## Whole-cell proteome of human K562 leukemia cells lacking HSP90 alpha or HSP90 beta

K562 is a BCR-ABL1-positive chronic myeloid leukemia cell line. HSP90 alpha (HSP90AA1) and HSP90 beta (HSP90AB1) are the two cytosolic isoforms of the HSP90 chaperone, which folds and stabilises many kinases and signalling proteins; HSP90 alpha is the more stress-inducible form. Each isoform was removed by CRISPR-Cas9, and whole-cell protein extracts were compared with an empty-vector control line.

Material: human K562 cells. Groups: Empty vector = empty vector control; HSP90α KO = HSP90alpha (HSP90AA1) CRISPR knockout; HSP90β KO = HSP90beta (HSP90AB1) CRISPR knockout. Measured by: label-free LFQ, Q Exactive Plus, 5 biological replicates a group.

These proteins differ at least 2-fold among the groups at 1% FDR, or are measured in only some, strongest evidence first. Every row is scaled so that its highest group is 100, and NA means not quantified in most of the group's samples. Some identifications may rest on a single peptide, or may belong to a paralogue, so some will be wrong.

HSP90AA1/HSP90AA2P/HSP90AA5P [P07900]: Empty vector = 43, HSP90α KO = <1, HSP90β KO = 100; HSP90AB1 [P08238]: Empty vector = 70, HSP90α KO = 100, HSP90β KO = 6; EPB41L3 [A8K968]: Empty vector = 53, HSP90α KO = 6, HSP90β KO = 100; DPYSL2/DPYSL3/CRMP1 [Q16555]: Empty vector = 39, HSP90α KO = 17, HSP90β KO = 100; PTPRC [P08575]: Empty vector = 74, HSP90α KO = 19, HSP90β KO = 100; LTV1 [Q96GA3]: Empty vector = 12, HSP90α KO = 100, HSP90β KO = 13; PYGL [P06737]: Empty vector = 93, HSP90α KO = 10, HSP90β KO = 100; COTL1 [Q14019]: Empty vector = 61, HSP90α KO = 100, HSP90β KO = 15; ASS1 [P00966]: Empty vector = 100, HSP90α KO = 16, HSP90β KO = 84; ACSM3 [Q53FZ2]: Empty vector = 100, HSP90α KO = 71, HSP90β KO = 26; GLUD2 [P49448]: Empty vector = 79, HSP90α KO = 17, HSP90β KO = 100; AKR1C1/AKR1C2 [Q04828]: Empty vector = 45, HSP90α KO = 100, HSP90β KO = 16.
MAP1B [P46821]: Empty vector = 87, HSP90α KO = 34, HSP90β KO = 100; MAGEB2 [O15479]: Empty vector = 100, HSP90α KO = 18, HSP90β KO = 98; G6PD [P11413]: Empty vector = 59, HSP90α KO = 32, HSP90β KO = 100; GSTO1 [P78417]: Empty vector = 49, HSP90α KO = 100, HSP90β KO = 40; GGH [Q92820]: Empty vector = 86, HSP90α KO = 15, HSP90β KO = 100; HCCS [P53701]: Empty vector = 24, HSP90α KO = 100, HSP90β KO = 23; TES [Q9UGI8]: Empty vector = 74, HSP90α KO = 27, HSP90β KO = 100; WARS1 [P23381]: Empty vector = 67, HSP90α KO = 38, HSP90β KO = 100; GLS [O94925]: Empty vector = 71, HSP90α KO = 100, HSP90β KO = 30; HMGCS1/HMGCS2 [Q01581]: Empty vector = 30, HSP90α KO = 100, HSP90β KO = 24; FASN [P49327]: Empty vector = 61, HSP90α KO = 100, HSP90β KO = 47; HSPA1B/HSPA1A [P0DMV9]: Empty vector = 44, HSP90α KO = 56, HSP90β KO = 100.
MYO6 [Q9UM54]: Empty vector = 81, HSP90α KO = 21, HSP90β KO = 100; MYO18A [Q92614]: Empty vector = 52, HSP90α KO = 28, HSP90β KO = 100; GLUL [P15104]: Empty vector = 14, HSP90α KO = 100, HSP90β KO = NA; RIOK2 [Q9BVS4]: Empty vector = 30, HSP90α KO = 100, HSP90β KO = 24; HIBCH [Q6NVY1]: Empty vector = 60, HSP90α KO = 100, HSP90β KO = 30; SPTAN1 [Q13813]: Empty vector = 62, HSP90α KO = 42, HSP90β KO = 100; FABP5/FABP5P3 [Q01469]: Empty vector = 100, HSP90α KO = 35, HSP90β KO = 56; KPNA2 [P52292]: Empty vector = 41, HSP90α KO = 100, HSP90β KO = 38; UAP1/UAP1L1 [Q16222]: Empty vector = 58, HSP90α KO = 100, HSP90β KO = 38; PGRMC1 [O00264]: Empty vector = 81, HSP90α KO = 40, HSP90β KO = 100; AIFM1 [O95831]: Empty vector = 82, HSP90α KO = 46, HSP90β KO = 100; PHGDH [O43175]: Empty vector = 84, HSP90α KO = 44, HSP90β KO = 100.
PKLR [P30613]: Empty vector = 75, HSP90α KO = 100, HSP90β KO = 34; CLUH/PCDHAC2 [O75153]: Empty vector = 51, HSP90α KO = 100, HSP90β KO = 35; SPTA1 [P02549]: Empty vector = 93, HSP90α KO = 100, HSP90β KO = 31; TYMS [P04818]: Empty vector = 42, HSP90α KO = 100, HSP90β KO = 32; NDUFA11 [Q86Y39]: Empty vector = 97, HSP90α KO = 29, HSP90β KO = 100; TFRC [P02786]: Empty vector = 56, HSP90α KO = 100, HSP90β KO = 47; APOE [P02649]: Empty vector = 95, HSP90α KO = 100, HSP90β KO = 47; RRM1 [P23921]: Empty vector = 56, HSP90α KO = 100, HSP90β KO = 42; HPRT1/PRTFDC1 [P00492]: Empty vector = 74, HSP90α KO = 44, HSP90β KO = 100; ASAH1 [Q13510]: Empty vector = 74, HSP90α KO = 42, HSP90β KO = 100; BZW1 [Q7L1Q6]: Empty vector = 49, HSP90α KO = 100, HSP90β KO = 46; GDI1 [P31150]: Empty vector = 63, HSP90α KO = 42, HSP90β KO = 100.
HMGN5 [P82970]: Empty vector = 100, HSP90α KO = 39, HSP90β KO = 79; MALT1 [Q9UDY8]: Empty vector = 33, HSP90α KO = 26, HSP90β KO = 100; NIT2 [Q9NQR4]: Empty vector = 25, HSP90α KO = 36, HSP90β KO = 100; METAP2 [P50579]: Empty vector = 46, HSP90α KO = 100, HSP90β KO = 45; PC [P11498]: Empty vector = 100, HSP90α KO = 35, HSP90β KO = 97; NDUFA12 [Q9UI09]: Empty vector = 100, HSP90α KO = 42, HSP90β KO = 92; PSAP [P07602]: Empty vector = 100, HSP90α KO = 22, HSP90β KO = 51; HTATSF1 [O43719]: Empty vector = 98, HSP90α KO = 42, HSP90β KO = 100; USP47 [Q96K76]: Empty vector = 63, HSP90α KO = 100, HSP90β KO = 35; MAP1A [P78559]: Empty vector = 53, HSP90α KO = 32, HSP90β KO = 100; PSME1 [Q06323]: Empty vector = 62, HSP90α KO = 47, HSP90β KO = 100; OGFOD1 [Q8N543]: Empty vector = 39, HSP90α KO = 100, HSP90β KO = 26.
ERAP1 [Q9NZ08]: Empty vector = 69, HSP90α KO = 42, HSP90β KO = 100; CDK6 [Q00534]: Empty vector = 94, HSP90α KO = 100, HSP90β KO = 34; UBE2S [Q16763]: Empty vector = 56, HSP90α KO = 100, HSP90β KO = 40; CLIC2 [O15247]: Empty vector = 78, HSP90α KO = 48, HSP90β KO = 100; BCAP31 [P51572]: Empty vector = 100, HSP90α KO = 38, HSP90β KO = 97; CNN2 [Q99439]: Empty vector = 49, HSP90α KO = 100, HSP90β KO = 35; TELO2 [Q9Y4R8]: Empty vector = 95, HSP90α KO = 100, HSP90β KO = 34; ICAM1 [P05362]: Empty vector = 81, HSP90α KO = 42, HSP90β KO = 100; HEXB [P07686]: Empty vector = 99, HSP90α KO = 41, HSP90β KO = 100; THYN1 [Q9P016]: Empty vector = 68, HSP90α KO = 47, HSP90β KO = 100; NQO2 [P16083]: Empty vector = 57, HSP90α KO = 47, HSP90β KO = 100; BCCIP [Q9P287]: Empty vector = 43, HSP90α KO = 100, HSP90β KO = 33.
LAMP2 [P13473]: Empty vector = 99, HSP90α KO = 38, HSP90β KO = 100; APOBR [Q0VD83]: Empty vector = 49, HSP90α KO = 100, HSP90β KO = NA; CSDE1 [O75534]: Empty vector = 59, HSP90α KO = 100, HSP90β KO = 49; SUPT6H [Q7KZ85]: Empty vector = 46, HSP90α KO = 100, HSP90β KO = 49; GALM [Q96C23]: Empty vector = 70, HSP90α KO = 100, HSP90β KO = 45; SLC1A4 [P43007]: Empty vector = 48, HSP90α KO = 33, HSP90β KO = 100; ALDH18A1 [P54886]: Empty vector = 69, HSP90α KO = 100, HSP90β KO = 47; SLC29A1 [Q99808]: Empty vector = 59, HSP90α KO = 43, HSP90β KO = 100; OGA [O60502]: Empty vector = 73, HSP90α KO = 100, HSP90β KO = 44; ADK [P55263]: Empty vector = 97, HSP90α KO = 43, HSP90β KO = 100; SUMF2 [Q8NBJ7]: Empty vector = 88, HSP90α KO = 49, HSP90β KO = 100; ALDH1A2 [O94788]: Empty vector = 42, HSP90α KO = NA, HSP90β KO = 100.
AFDN [P55196]: Empty vector = 73, HSP90α KO = 45, HSP90β KO = 100; BTF3 [P20290]: Empty vector = 65, HSP90α KO = 100, HSP90β KO = 46; SLC25A6 [P12236]: Empty vector = 41, HSP90α KO = 100, HSP90β KO = 45; SLC2A1 [P11166]: Empty vector = 49, HSP90α KO = 51, HSP90β KO = 100; NKAP/NKAPL [Q8N5F7]: Empty vector = 76, HSP90α KO = 41, HSP90β KO = 100; RBM3 [P98179]: Empty vector = 73, HSP90α KO = 100, HSP90β KO = 43; UBA5 [Q9GZZ9]: Empty vector = 79, HSP90α KO = 47, HSP90β KO = 100; QPRT [Q15274]: Empty vector = 74, HSP90α KO = 45, HSP90β KO = 100; SESN2/SESN3 [P58004]: Empty vector = 100, HSP90α KO = 50, HSP90β KO = 76; TIPRL [O75663]: Empty vector = 66, HSP90α KO = 43, HSP90β KO = 100; AK1/AK5 [P00568]: Empty vector = 55, HSP90α KO = 100, HSP90β KO = 43; NQO1 [P15559]: Empty vector = 48, HSP90α KO = 100, HSP90β KO = 42.
BYSL [Q13895]: Empty vector = 54, HSP90α KO = 100, HSP90β KO = 48; PGPEP1 [Q9NXJ5]: Empty vector = 100, HSP90α KO = 43, HSP90β KO = 88; NIPSNAP3A/NIPSNAP3B [Q9UFN0]: Empty vector = 93, HSP90α KO = 41, HSP90β KO = 100; GYPC [P04921]: Empty vector = 79, HSP90α KO = 42, HSP90β KO = 100; PKP3 [Q9Y446]: Empty vector = 69, HSP90α KO = 100, HSP90β KO = 47; NDUFV2 [P19404]: Empty vector = 60, HSP90α KO = 42, HSP90β KO = 100; HINT2 [Q9BX68]: Empty vector = 94, HSP90α KO = 45, HSP90β KO = 100; PTBP3 [O95758]: Empty vector = 89, HSP90α KO = 45, HSP90β KO = 100; PLOD1 [Q02809]: Empty vector = 100, HSP90α KO = 45, HSP90β KO = 86; MAGEC1 [O60732]: Empty vector = 100, HSP90α KO = 45, HSP90β KO = 100; ZC3H15 [Q8WU90]: Empty vector = 100, HSP90α KO = 88, HSP90β KO = 48; FRG1 [Q14331]: Empty vector = 100, HSP90α KO = 68, HSP90β KO = 46.
DDX20 [Q9UHI6]: Empty vector = 59, HSP90α KO = 100, HSP90β KO = 46; LGALS1 [P09382]: Empty vector = 48, HSP90α KO = 100, HSP90β KO = 55.

HSP90 alpha was not detected in the alpha knockout, and HSP90 beta fell to under a tenth of control in the beta knockout, where HSP90 alpha and HSP70 (HSPA1A/B) rose, consistent with a compensatory heat shock response. The leukocyte phosphatase PTPRC (CD45) was lowest in the alpha knockout. Each knockout is a single line and the five replicates are repeat cultures of it, so some differences may reflect line-specific variation rather than loss of the chaperone.